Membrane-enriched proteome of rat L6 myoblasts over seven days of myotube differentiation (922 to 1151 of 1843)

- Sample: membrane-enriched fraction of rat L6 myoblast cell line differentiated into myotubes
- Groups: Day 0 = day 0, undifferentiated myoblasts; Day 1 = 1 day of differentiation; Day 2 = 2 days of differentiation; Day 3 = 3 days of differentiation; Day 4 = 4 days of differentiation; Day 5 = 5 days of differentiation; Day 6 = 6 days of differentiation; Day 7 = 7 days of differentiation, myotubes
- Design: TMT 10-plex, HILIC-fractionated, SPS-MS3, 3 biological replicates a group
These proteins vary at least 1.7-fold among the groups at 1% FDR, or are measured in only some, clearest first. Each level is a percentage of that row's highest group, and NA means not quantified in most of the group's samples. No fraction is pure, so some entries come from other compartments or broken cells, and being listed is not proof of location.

| Gene name | Protein name | Day 0 | Day 1 | Day 2 | Day 3 | Day 4 | Day 5 | Day 6 | Day 7 |
| --- | --- | --- | --- | --- | --- | --- | --- | --- | --- |
| Nbr1 | Isoform of Q501R9, Neighbor of Brca1 gene 1, isoform CRA_a | 53 | 47 | 47 | 48 | 52 | 66 | 82 | 100 |
| Asun | Protein Asun | 52 | 63 | 100 | 78 | 82 | 79 | 78 | 77 |
| Dctn6 | Dynactin 6 (Predicted), isoform CRA_b | 45 | 60 | 71 | 79 | 89 | 87 | 100 | 97 |
| Qrich1 | Protein Qrich1 | 37 | 41 | 100 | 56 | 58 | 55 | 55 | 60 |
| Prkaa1 | 5'-AMP-activated protein kinase catalytic subunit alpha-1 | 55 | 57 | 63 | 72 | 79 | 87 | 90 | 100 |
| Ccdc167 | Protein Ccdc167 | 100 | 79 | 67 | 56 | 55 | 57 | 53 | 49 |
| Ptma | Prothymosin alpha | 100 | 67 | 35 | 30 | 34 | 43 | 39 | 35 |
| Arhgef10l | Protein Arhgef10l | 48 | 61 | 68 | 72 | 74 | 77 | 89 | 100 |
| Tkt | Transketolase | 100 | 76 | 76 | 59 | 60 | 59 | 55 | 52 |
| Fdxr | NADPH:adrenodoxin oxidoreductase, mitochondrial | 52 | 50 | 69 | 67 | 85 | 82 | 100 | 99 |
| Rbmx | RNA-binding motif protein, X chromosome | 100 | 65 | 58 | 53 | 53 | 55 | 48 | 49 |
| Rdh11 | NADP-retinol dehydrogenase | 97 | 100 | 70 | 65 | 51 | 57 | 48 | 47 |
| Acox1 | Peroxisomal acyl-coenzyme A oxidase 1 | 100 | 88 | 42 | 50 | 35 | 30 | 32 | 30 |
| Nfxl1 | Protein Nfxl1 | 99 | 100 | 77 | 73 | 60 | 64 | 54 | 58 |
| Acadsb | Isoform of P70584, Short/branched chain-specific acyl-CoA dehydrogenase, mitochondrial | 52 | 59 | 65 | 76 | 83 | 83 | 100 | 96 |
| Hmga2 | High mobility group AT-hook 2 | 100 | 71 | 55 | 54 | 50 | 52 | 50 | 48 |
| Ext1 | Protein Ext1 | 100 | 85 | 59 | 63 | 58 | 57 | 56 | 52 |
| Nckap1 | Nck-associated protein 1 | 100 | 85 | 74 | 72 | 61 | 57 | 55 | 54 |
| Aagab | Alpha- and gamma-adaptin-binding protein p34 | 47 | 62 | 89 | 77 | 95 | 90 | 100 | 97 |
| Faf2 | Isoform of Q5BK32, FAS-associated factor 2 | 100 | 92 | 69 | 70 | 61 | 64 | 55 | 53 |
| Sgca | Protein Sgca | 50 | 73 | 84 | 86 | 89 | 92 | 94 | 100 |
| Entpd4 | Ectonucleoside triphosphate diphosphohydrolase 4 (Predicted), isoform CRA_b | 52 | 90 | 99 | 100 | 98 | 93 | 85 | 87 |
| Rpn1 | Isoform of P07153, Dolichyl-diphosphooligosaccharide--protein glycosyltransferase subunit 1 | 100 | 95 | 83 | 74 | 66 | 68 | 59 | 55 |
| Antxr2 | Protein Antxr2 | 87 | 100 | 78 | 74 | 61 | 58 | 47 | 45 |
| Ptges3 | Isoform of P83868, Prostaglandin E synthase 3 | 49 | 65 | 86 | 85 | 92 | 86 | 100 | 96 |
| Ndufb8 | NADH dehydrogenase [ubiquinone] 1 beta subcomplex subunit 8, mitochondrial | 70 | 76 | 100 | 79 | 62 | 61 | 57 | 48 |
| Scarf2 | Protein Scarf2 | 100 | 91 | 62 | 78 | 62 | 68 | 55 | 53 |
| Mff | Isoform of Q4KM98, Mitochondrial fission factor | 43 | 61 | 62 | 78 | 88 | 96 | 96 | 100 |
| Cbr3 | Carbonyl reductase [NADPH] 3 | 48 | 60 | 100 | 80 | 91 | 85 | 98 | 96 |
| Tcaf2 | Protein Fam115c | 45 | 50 | 59 | 63 | 67 | 73 | 87 | 100 |
| Anp32b | Acidic leucine-rich nuclear phosphoprotein 32 family member B | 43 | 52 | 100 | 70 | 73 | 71 | 73 | 69 |
| Nutf2 | Nuclear transport factor 2 | 51 | 51 | 79 | 75 | 89 | 97 | 97 | 100 |
| Me2 | Malic enzyme | 40 | 39 | 61 | 62 | 77 | 76 | 93 | 100 |
| Vps29 | Isoform of B2RZ78, Vacuolar protein sorting-associated protein 29 | 51 | 53 | 89 | 74 | 92 | 91 | 100 | 97 |
| Kmt2d | Isoform of P80385, 5'-AMP-activated protein kinase subunit gamma-1 | 49 | 50 | 72 | 66 | 79 | 88 | 89 | 100 |
| H2afy2 | Core histone macro-H2A | 100 | 79 | 58 | 54 | 53 | 52 | 50 | 56 |
| Cdkal1 | Protein Cdkal1 | 100 | 88 | 57 | 55 | 50 | 50 | 50 | 50 |
| Rab3a | Ras-related protein Rab-3A | 53 | 68 | 67 | 89 | 98 | 100 | 94 | 88 |
| Abcg3l3 | Isoform of D4A896, Protein Abcg3l3 | 100 | 81 | 58 | 66 | 58 | 58 | 51 | 49 |
| Tmco1 | Calcium load-activated calcium channel | 100 | 90 | 60 | 67 | 60 | 63 | 56 | 56 |
| Mob2 | Protein Mob2 | 51 | 58 | 83 | 72 | 85 | 79 | 94 | 100 |
| Anxa7 | Annexin | 53 | 61 | 79 | 82 | 84 | 89 | 100 | 99 |
| Got1 | Aspartate aminotransferase, cytoplasmic | 48 | 50 | 51 | 53 | 65 | 76 | 87 | 100 |
| B3gnt1 | Protein B3gnt1 | 100 | 99 | 80 | 69 | 60 | 61 | 56 | 51 |
| Dlat | Dihydrolipoyllysine-residue acetyltransferase component of pyruvate dehydrogenase complex, mitochondrial | 55 | 57 | 68 | 80 | 86 | 88 | 97 | 100 |
| Tmpo | Lamina-associated polypeptide 2, isoform beta | 100 | 82 | 62 | 59 | 61 | 59 | 54 | 55 |
| Sema3a | Semaphorin-3A | 100 | 69 | 53 | 54 | 46 | 46 | 42 | 40 |
| Riox1 | Ribosomal oxygenase 1 | 100 | 84 | 66 | 61 | 58 | 64 | 63 | 54 |
| Mlec | Isoform of Q5FVQ4, Malectin | 62 | 73 | 100 | 62 | 63 | 59 | 51 | 46 |
| Lman2l | Lectin, mannose-binding 2-like (Predicted), isoform CRA_c | 49 | 64 | 87 | 83 | 86 | 95 | 94 | 100 |
| RGD1311458 | Protein RGD1311458 | 100 | 77 | 52 | 61 | 50 | 56 | 48 | 51 |
| Gstp1 | Glutathione S-transferase P | 52 | 56 | 74 | 75 | 81 | 88 | 100 | 96 |
| Pafah1b1 | Platelet-activating factor acetylhydrolase IB subunit alpha | 52 | 54 | 79 | 71 | 84 | 86 | 98 | 100 |
| Slc39a14 | Protein Slc39a14 | 100 | 80 | 51 | 58 | 45 | 53 | 49 | 49 |
| Ywhag | 14-3-3 protein gamma | 52 | 48 | 60 | 65 | 78 | 81 | 87 | 100 |
| Trnt1 | Protein LOC100911093 | 49 | 54 | 74 | 72 | 86 | 86 | 100 | 98 |
| Dpy19l3 | Protein Dpy19l3 | 100 | 78 | 58 | 54 | 45 | 47 | 38 | 40 |
| Hspa4 | Heat shock 70 kDa protein 4 | 53 | 63 | 91 | 82 | 88 | 89 | 100 | 97 |
| Galns | N-acetylgalactosamine-6-sulfatase | 49 | 75 | 83 | 100 | 97 | 87 | 83 | 76 |
| Cacna2d1 | Isoform of P54290, Voltage-dependent calcium channel subunit alpha-2/delta-1 | 53 | 90 | 71 | 76 | 73 | 92 | 97 | 100 |
| Alg5 | Asparagine-linked glycosylation 5 homolog (Yeast, dolichyl-phosphate beta-glucosyltransferase), isoform CRA_a | 100 | 97 | 69 | 70 | 61 | 64 | 57 | 55 |
| Stard3 | Protein Stard3 | 99 | 100 | 77 | 82 | 72 | 67 | 59 | 53 |
| Pcolce | Procollagen C-endopeptidase enhancer 1 | 55 | 76 | 99 | 91 | 100 | 88 | 98 | 97 |
| Pld1 | Isoform of P70496, Phospholipase D1 | 100 | 82 | 59 | 57 | 49 | 52 | 47 | 47 |
| Adam9 | Protein Adam9 | 100 | 100 | 71 | 69 | 63 | 62 | 58 | 56 |
| Psmd4 | Antisecretory factor | 48 | 61 | 72 | 69 | 84 | 83 | 100 | 91 |
| Lmbrd2 | Protein Lmbrd2 | 79 | 100 | 82 | 83 | 77 | 66 | 59 | 51 |
| Dcun1d1 | DCN1-like protein | 46 | 50 | 71 | 70 | 76 | 88 | 100 | 100 |
| Hsp90b1 | Isoform of Q66HD0, Endoplasmin | 88 | 100 | 64 | 56 | 53 | 53 | 53 | 49 |
| Capza2 | F-actin-capping protein subunit alpha-2 | 55 | 56 | 88 | 69 | 85 | 86 | 97 | 100 |
| Slc6a9 | Sodium- and chloride-dependent glycine transporter 1 | 100 | 76 | 57 | 50 | 55 | 59 | 66 | 76 |
| Pabpc1 | Polyadenylate-binding protein 1 | 93 | 100 | 72 | 66 | 58 | 57 | 52 | 53 |
| Exosc1 | Protein Exosc1 | 38 | 51 | 100 | 75 | 96 | 94 | 97 | 89 |
| Trmu | Isoform of B1WC37, Mitochondrial tRNA-specific 2-thiouridylase 1 | 47 | 51 | 74 | 72 | 78 | 82 | 100 | 100 |
| Baiap2l1 | BAR/IMD domain-containing adapter protein 2-like 1 | 53 | 64 | 80 | 84 | 91 | 83 | 97 | 100 |
| Dguok | Isoform of D3ZDE4, Deoxyguanosine kinase (Predicted), isoform CRA_b | 45 | 48 | 62 | 70 | 85 | 80 | 100 | 98 |
| Trpm7 | Isoform of Q925B3, Transient receptor potential cation channel subfamily M member 7 | 100 | 80 | 59 | 67 | 62 | 61 | 56 | 56 |
| Pitpna | Phosphatidylinositol transfer protein alpha isoform | 47 | 49 | 64 | 64 | 81 | 91 | 100 | 81 |
| Hspb6 | Heat shock protein beta-6 | 46 | 72 | 59 | 85 | 85 | 88 | 95 | 100 |
| Dcakd | Dephospho-CoA kinase domain-containing protein | 100 | 91 | 76 | 69 | 63 | 60 | 54 | 53 |
| Scara5 | Protein Scara5 | 100 | 75 | 67 | 44 | 66 | 56 | 67 | 67 |
| Vps39 | Isoform of A0A0G2KA50, Protein Vps39 | 49 | 53 | 78 | 76 | 84 | 79 | 93 | 100 |
| Pcmtd1 | Protein Pcmtd1 | 51 | 55 | 66 | 73 | 76 | 85 | 89 | 100 |
| Pgam1 | Phosphoglycerate mutase 1 | 58 | 52 | 82 | 61 | 76 | 85 | 95 | 100 |
| Tom1l2 | Protein Tom1l2 | 47 | 49 | 82 | 68 | 82 | 80 | 94 | 100 |
| Eif2b5 | Translation initiation factor eIF2B subunit epsilon | 53 | 63 | 91 | 85 | 91 | 87 | 99 | 100 |
| Rad23a | Protein Rad23a | 45 | 52 | 58 | 74 | 83 | 88 | 99 | 100 |
| Esd | S-formylglutathione hydrolase | 54 | 56 | 92 | 78 | 86 | 88 | 95 | 100 |
| Ccs | Isoform of Q9JK72, Copper chaperone for superoxide dismutase | 50 | 62 | 78 | 78 | 82 | 80 | 93 | 100 |
| Srp19 | Protein Srp19 | 50 | 60 | 76 | 85 | 98 | 97 | 100 | 98 |
| Itga5 | Integrin alpha 5 (Mapped) | 100 | 83 | 63 | 63 | 60 | 64 | 57 | 58 |
| Rrp12 | Protein Rrp12 | 98 | 100 | 75 | 75 | 60 | 61 | 57 | 62 |
| Rnf157 | E3 ubiquitin ligase Rnf157 | 100 | 55 | 43 | 47 | 42 | 43 | 34 | 35 |
| Mmp2 | 72 kDa type IV collagenase | 100 | 80 | 72 | 69 | 59 | 57 | 51 | 52 |
| Zmpste24 | Protein Zmpste24 | 100 | 98 | 67 | 72 | 59 | 64 | 55 | 53 |
| Larp7 | La-related protein 7 | 51 | 66 | 100 | 73 | 84 | 82 | 90 | 86 |
| Aldh9a1 | Isoform of Q9JLJ3, 4-trimethylaminobutyraldehyde dehydrogenase | 52 | 57 | 74 | 79 | 88 | 84 | 99 | 100 |
| Atm | Ataxia telangiectasia mutated homolog (Human) (Mapped), isoform CRA_a | 100 | 58 | 54 | 52 | 51 | 51 | 47 | 46 |
| Arhgap29 | Isoform of Q5PQJ5, Rho GTPase activating protein 29 | 100 | 72 | 64 | 57 | 55 | 51 | 49 | 51 |
| Galnt12 | Polypeptide N-acetylgalactosaminyltransferase | 100 | 89 | 51 | 45 | 37 | 39 | 34 | 28 |
| Pxn | Isoform of Q66H76, Myocardial ischemic preconditioning associated protein 7 | 51 | 63 | 93 | 90 | 98 | 88 | 94 | 100 |
| Lonp2 | Lon protease homolog 2, peroxisomal | 100 | 96 | 59 | 69 | 54 | 45 | 39 | 37 |
| Cs | Isoform of Q8VHF5, Citrate synthase | 58 | 53 | 61 | 68 | 81 | 82 | 100 | 93 |
| Atp1b3 | Sodium/potassium-transporting ATPase subunit beta-3 | 78 | 96 | 100 | 63 | 59 | 58 | 52 | 49 |
| Nup153 | Isoform of P49791, Nuclear pore complex protein Nup153 | 100 | 76 | 56 | 61 | 56 | 58 | 53 | 55 |
| Fem1a | Protein fem-1 homolog A | 52 | 66 | 78 | 86 | 91 | 93 | 100 | 89 |
| B3galnt2 | Protein B3galnt2 | 94 | 100 | 67 | 66 | 54 | 54 | 51 | 53 |
| Ncapg | Protein Ncapg | 100 | 77 | 70 | 56 | 56 | 49 | 52 | 53 |
| Eef1e1 | Eukaryotic translation elongation factor 1 epsilon 1 | 53 | 54 | 77 | 74 | 87 | 91 | 100 | 99 |
| Acadvl | Isoform of P45953, Acyl-Coenzyme A dehydrogenase, very long chain | 48 | 53 | 75 | 72 | 85 | 89 | 100 | 98 |
| Adss | Adenylosuccinate synthetase isozyme 2 | 100 | 79 | 75 | 60 | 58 | 55 | 57 | 54 |
| Galk2 | N-acetylgalactosamine kinase | 49 | 53 | 68 | 73 | 81 | 82 | 88 | 100 |
| Ehd2 | EH domain-containing protein 2 | 64 | 81 | 100 | 69 | 66 | 55 | 53 | 48 |
| Itsn1 | Intersectin-1 | 54 | 53 | 63 | 87 | 96 | 87 | 96 | 100 |
| Lmod3 | Protein Lmod3 | 43 | 58 | 70 | 75 | 82 | 87 | 100 | 97 |
| Ankrd46 | Ankyrin repeat domain-containing protein 46 | 100 | 82 | 62 | 65 | 57 | 59 | 55 | 55 |
| Acat1 | Acetyl-CoA acetyltransferase, mitochondrial | 49 | 47 | 68 | 64 | 81 | 76 | 100 | 95 |
| Sh3glb2 | Isoform of Q5PPJ9, Endophilin-B2 | 50 | 57 | 79 | 88 | 96 | 93 | 100 | 98 |
| Itgb1bp2 | Integrin beta 1 binding protein 2 (Predicted) | 36 | 100 | 89 | 95 | 82 | 83 | 81 | 85 |
| Prkra | Isoform of Q4V8C7, Interferon-inducible double-stranded RNA-dependent protein kinase activator A | 53 | 67 | 100 | 81 | 86 | 81 | 90 | 89 |
| Eif2b2 | Isoform of Q62818, Translation initiation factor eIF-2B subunit beta | 50 | 57 | 100 | 72 | 86 | 93 | 98 | 96 |
| Ube2v2 | Isoform of Q7M767, Ubiquitin-conjugating enzyme E2 variant 2 | 48 | 49 | 58 | 53 | 74 | 87 | 100 | 83 |
| Ptbp1 | Polypyrimidine tract-binding protein 1 | 45 | 49 | 100 | 54 | 62 | 57 | 64 | 62 |
| Atpaf2 | ATP synthase mitochondrial F1 complex assembly factor 2 (Predicted), isoform CRA_c | 50 | 48 | 65 | 70 | 87 | 85 | 97 | 100 |
| Cyfip1 | Cytoplasmic FMR1 interacting protein 1 (Predicted) | 100 | 80 | 77 | 68 | 60 | 56 | 50 | 51 |
| Crk | Adapter molecule crk | 50 | 52 | 73 | 70 | 82 | 81 | 96 | 100 |
| Cnnm3 | Protein Cnnm3 | 100 | 96 | 80 | 76 | 65 | 66 | 55 | 54 |
| Acvr1 | Isoform of P80201, Serine/threonine-protein kinase receptor | 100 | 85 | 54 | 61 | 55 | 59 | 58 | 57 |
| Lgals1 | Galectin-1 | 51 | 56 | 58 | 70 | 83 | 87 | 100 | 94 |
| Wdr45 | WD repeat domain phosphoinositide-interacting protein 4 | 44 | 47 | 65 | 62 | 72 | 71 | 94 | 100 |
| Bet1 | BET1 homolog | 100 | 90 | 67 | 63 | 59 | 62 | 55 | 53 |
| Mtpn | Myotrophin | 94 | 94 | 98 | 100 | 89 | 80 | 68 | 52 |
| Ubxn4 | UBX domain-containing protein 4 | 95 | 100 | 68 | 69 | 62 | 63 | 52 | 53 |
| Lman1 | Isoform of Q62902, Protein ERGIC-53 | 100 | 92 | 75 | 73 | 61 | 66 | 53 | 53 |
| Abhd13 | Protein Abhd13 | 93 | 100 | 77 | 71 | 61 | 59 | 50 | 47 |
| Pdlim5 | PDZ and LIM domain protein 5 | 100 | 95 | 83 | 76 | 63 | 62 | 55 | 52 |
| Lars2 | Protein Lars2 | 47 | 58 | 74 | 73 | 81 | 86 | 100 | 96 |
| Vps33a | Isoform of Q63615, Vacuolar protein sorting-associated protein 33A | 55 | 58 | 86 | 77 | 85 | 82 | 98 | 100 |
| Arvcf | Splicing regulator ARVCF | 52 | 61 | 57 | 80 | 85 | 90 | 91 | 100 |
| Ttll12 | Protein Ttll12 | 54 | 54 | 95 | 71 | 84 | 89 | 100 | 97 |
| Spg21 | Isoform of Q5XIC4, Maspardin | 50 | 78 | 100 | 82 | 86 | 86 | 83 | 83 |
| Tmem108 | Protein Tmem108 | 83 | 100 | 65 | 69 | 56 | 51 | 48 | 45 |
| Ndrg1 | Protein NDRG1 | 61 | 51 | 58 | 64 | 77 | 72 | 86 | 100 |
| Cnn2 | Calponin | 100 | 90 | 88 | 70 | 64 | 59 | 58 | 54 |
| Vps37c | Protein LOC100910929 | 49 | 68 | 91 | 91 | 94 | 86 | 93 | 100 |
| Mpp6 | Protein Mpp6 | 41 | 46 | 49 | 61 | 74 | 69 | 80 | 100 |
| Rnh1 | Isoform of P29315, Ribonuclease inhibitor | 52 | 66 | 82 | 88 | 97 | 94 | 100 | 75 |
| Numa1 | Isoform of F7FF45, Protein Numa1 | 100 | 83 | 56 | 65 | 54 | 54 | 52 | 57 |
| Cdan1 | Protein Cdan1 | 100 | 88 | 67 | 63 | 55 | 52 | 50 | 48 |
| Psmd2 | 26S proteasome non-ATPase regulatory subunit 2 | 51 | 59 | 81 | 86 | 89 | 88 | 94 | 100 |
| Slc39a7 | Zinc transporter SLC39A7 | 100 | 89 | 71 | 70 | 60 | 61 | 56 | 55 |
| Arhgef18 | Protein Arhgef18 | 56 | 72 | 100 | 95 | 99 | 76 | 77 | 75 |
| Tagln2 | Transgelin-2 | 100 | 86 | 76 | 67 | 57 | 55 | 55 | 50 |
| Rab5c | Protein Rab5c | 100 | 89 | 68 | 67 | 65 | 64 | 57 | 57 |
| Fam219a | Protein Fam219a | 86 | 100 | 77 | 82 | 71 | 66 | 57 | 44 |
| Mospd2 | Protein Mospd2 | 100 | 92 | 72 | 67 | 61 | 65 | 56 | 58 |
| Eif4a2 | Eukaryotic initiation factor 4A-II | 36 | 49 | 96 | 75 | 88 | 87 | 95 | 100 |
| Glipr2 | Protein Glipr2 | 89 | 100 | 93 | 87 | 79 | 68 | 51 | 49 |
| Fhl2 | Four and a half LIM domains protein 2 | 48 | 63 | 100 | 81 | 82 | 73 | 78 | 72 |
| Prr11 | Protein Prr11 | 100 | 84 | 44 | 42 | 40 | 60 | 39 | 39 |
| Magt1 | Isoform of O35777, Magnesium transporter protein 1 | 100 | 94 | 73 | 72 | 66 | 63 | 59 | 52 |
| Naglu | Protein Naglu | 100 | 66 | 51 | 56 | 45 | 44 | 41 | 47 |
| Armc6 | Armc6 protein | 53 | 73 | 100 | 93 | 92 | 86 | 94 | 96 |
| Ppt1 | Palmitoyl-protein thioesterase 1 | 50 | 49 | 68 | 100 | 88 | 96 | 78 | 77 |
| Fmr1nb | Protein Fmr1nb | 90 | 100 | 82 | 78 | 70 | 68 | 61 | 56 |
| Ccdc126 | Ccdc126 protein | 100 | 73 | 65 | 59 | 57 | 57 | 53 | 48 |
| Gnl2 | Guanine nucleotide binding protein-like 2 (Nucleolar) | 100 | 96 | 59 | 63 | 54 | 61 | 55 | 58 |
| Tmem189 | Protein Tmem189 | 100 | 93 | 53 | 65 | 58 | 66 | 55 | 49 |
| Glud1 | Glutamate dehydrogenase 1, mitochondrial | 60 | 51 | 67 | 70 | 84 | 89 | 97 | 100 |
| Rad21 | Protein Rad21 | 100 | 75 | 59 | 59 | 58 | 56 | 56 | 55 |
| Nop16 | Nucleolar protein 16 | 100 | 72 | 48 | 56 | 49 | 60 | 47 | 55 |
| Vamp2 | Vesicle-associated membrane protein 2 | 60 | 55 | 66 | 80 | 97 | 97 | 100 | 99 |
| Suco | Isoform of Q710E6, SUN domain-containing ossification factor | 96 | 100 | 60 | 67 | 62 | 58 | 53 | 52 |
| Ctnna1 | Catenin (Cadherin associated protein), alpha 1 | 100 | 64 | 50 | 63 | 50 | 41 | 36 | 41 |
| Ubtf | Nucleolar transcription factor 1 | 48 | 64 | 100 | 84 | 92 | 86 | 91 | 97 |
| Rab33b | Protein Rab33b | 100 | 93 | 60 | 66 | 57 | 58 | 58 | 58 |
| Rrp1 | Protein Rrp1 | 100 | 83 | 56 | 59 | 51 | 60 | 52 | 49 |
| Mmab | Protein Mmab | 47 | 46 | 52 | 67 | 82 | 87 | 100 | 100 |
| Urod | Isoform of P32362, Uroporphyrinogen decarboxylase | 54 | 66 | 82 | 83 | 92 | 92 | 100 | 93 |
| Tmem67 | Isoform of P0C152, Meckelin | 100 | 82 | 58 | 60 | 56 | 58 | 55 | 55 |
| Tmem201 | Protein Tmem201 | 53 | 60 | 75 | 78 | 88 | 95 | 97 | 100 |
| Nisch | Nischarin | 50 | 57 | 95 | 68 | 77 | 76 | 94 | 100 |
| Paqr8 | Progestin and adipoQ receptor family member VIII | 64 | 100 | 94 | 75 | 81 | 47 | 50 | 48 |
| Chrng | Acetylcholine receptor subunit gamma | 52 | 100 | 78 | 81 | 99 | 92 | 92 | 79 |
| Naa10 | Protein Naa10 | 47 | 50 | 100 | 63 | 74 | 71 | 73 | 72 |
| Clcn6 | Chloride channel protein | 100 | 99 | 80 | 82 | 68 | 66 | 56 | 54 |
| Adamtsl4 | ADAMTS-like protein 4 | 48 | 52 | 73 | 78 | 83 | 88 | 90 | 100 |
| Nkap | NF-kappa-B-activating protein | 48 | 58 | 94 | 85 | 92 | 91 | 94 | 100 |
| Hnrnpa3 | Heterogeneous nuclear ribonucleoprotein A3 | 55 | 53 | 100 | 72 | 85 | 89 | 93 | 96 |
| Pold3 | Protein Pold3 | 47 | 62 | 100 | 76 | 87 | 77 | 90 | 99 |
| Hnrnpa1 | Heterogeneous nuclear ribonucleoprotein A1 | 75 | 58 | 100 | 56 | 57 | 60 | 51 | 49 |
| M6pr | Cation-dependent mannose-6-phosphate receptor | 96 | 100 | 73 | 78 | 64 | 66 | 56 | 55 |
| Pnmal1 | Protein Pnmal1 | 100 | 82 | 58 | 60 | 51 | 66 | 43 | 48 |
| Bzw1 | eIF5-mimic protein 2 | 50 | 51 | 100 | 63 | 67 | 64 | 63 | 63 |
| Dnajc19 | Protein Dnajc19 | 59 | 49 | 58 | 66 | 86 | 95 | 100 | 92 |
| Lgmn | Isoform of Q9R0J8, Legumain | 48 | 59 | 77 | 74 | 89 | 90 | 95 | 100 |
| Ctnnb1 | Isoform of Q9WU82, Catenin (Cadherin associated protein), beta 1, isoform CRA_a | 100 | 66 | 51 | 65 | 50 | 42 | 37 | 43 |
| Stk38l | Protein Stk38l | 44 | 57 | 65 | 65 | 74 | 77 | 96 | 100 |
| Adgrg1 | Isoform of Q8K3V3, G-protein-coupled receptor 56 | 100 | 62 | 30 | 29 | 22 | 21 | 23 | 25 |
| Ppa2 | Protein Ppa2 | 52 | 54 | 75 | 82 | 92 | 93 | 100 | 100 |
| Ppm1e | Protein phosphatase 1E | 51 | 64 | 81 | 83 | 87 | 85 | 93 | 100 |
| RGD1562114 | Protein RGD1562114 | 98 | 100 | 79 | 66 | 63 | 55 | 48 | 45 |
| Prdx2 | Isoform of P35704, Peroxiredoxin-2 | 49 | 50 | 54 | 62 | 70 | 80 | 92 | 100 |
| Prnp | Major prion protein | 100 | 72 | 54 | 55 | 62 | 70 | 71 | 71 |
| Fbln1 | Fibulin-1 | 100 | 75 | 57 | 50 | 58 | 54 | 56 | 50 |
| Kif16b | Kinesin-like protein | 51 | 51 | 64 | 65 | 76 | 81 | 94 | 100 |
| Aplp2 | Isoform of P15943, Amyloid-like protein 2 | 54 | 57 | 55 | 66 | 64 | 88 | 91 | 100 |
| Asf1a | ASF1 anti-silencing function 1 homolog A (S. cerevisiae) (Predicted), isoform CRA_a | 100 | 82 | 56 | 62 | 58 | 60 | 48 | 49 |
| Fam20a | FAM20A, golgi associated secretory pathway pseudokinase | 87 | 100 | 83 | 86 | 75 | 70 | 59 | 54 |
| Gosr1 | Golgi SNAP receptor complex member 1 | 81 | 80 | 100 | 58 | 61 | 55 | 51 | 47 |
| Mecr | Enoyl-[acyl-carrier-protein] reductase, mitochondrial | 48 | 57 | 71 | 80 | 86 | 88 | 100 | 96 |
| LOC100362453 | Serine/threonine-protein phosphatase | 57 | 70 | 97 | 92 | 99 | 95 | 98 | 100 |
| Acsl4 | Long-chain-fatty-acid--CoA ligase 4 | 100 | 82 | 64 | 60 | 54 | 66 | 67 | 72 |
| Slco3a1 | Isoform of Q99N02, Solute carrier organic anion transporter family member | 85 | 100 | 70 | 59 | 51 | 57 | 51 | 46 |
| Optn | Isoform of Q8R5M4, Optineurin | 40 | 49 | 61 | 66 | 77 | 80 | 100 | 96 |
| Otub1 | Ubiquitin thioesterase OTUB1 | 55 | 62 | 79 | 81 | 95 | 94 | 100 | 80 |
| Rhbdf1 | Inactive rhomboid protein 1 | 100 | 92 | 69 | 71 | 64 | 63 | 57 | 56 |
| Hexa | Beta-hexosaminidase subunit alpha | 49 | 59 | 100 | 89 | 89 | 83 | 78 | 81 |
| Pitx2 | Pituitary homeobox 2 | 54 | 64 | 93 | 82 | 93 | 87 | 90 | 100 |
| Plcd3 | Phosphoinositide phospholipase C | 57 | 60 | 57 | 66 | 69 | 77 | 86 | 100 |
| A0A0G2K5D3 | Uncharacterized protein | 49 | 55 | 72 | 77 | 80 | 82 | 94 | 100 |
| Tmem87a | Protein Tmem87a | 100 | 100 | 73 | 72 | 60 | 63 | 57 | 53 |
| Sema4c | Protein Sema4c | 100 | 86 | 62 | 65 | 62 | 64 | 57 | 54 |
| Creb3l1 | Cyclic AMP-responsive element-binding protein 3-like protein 1 | 100 | 79 | 57 | 57 | 54 | 54 | 47 | 46 |
| Rrp8 | Ribosomal RNA-processing protein 8 | 100 | 98 | 60 | 67 | 53 | 62 | 52 | 55 |
| Ssu72 | RNA polymerase II subunit A C-terminal domain phosphatase SSU72 | 49 | 71 | 100 | 85 | 88 | 81 | 88 | 87 |
| Akt2 | RAC-beta serine/threonine-protein kinase | 60 | 68 | 56 | 79 | 85 | 87 | 96 | 100 |
| Rcn2 | Reticulocalbin-2 | 39 | 51 | 71 | 63 | 80 | 75 | 100 | 96 |
| Spred1 | Protein Spred1 | 100 | 80 | 60 | 58 | 59 | 59 | 53 | 53 |
| Mks1 | Isoform of Q499Q5, Meckel syndrome type 1 protein homolog | 100 | 77 | 53 | 52 | 47 | 49 | 44 | 43 |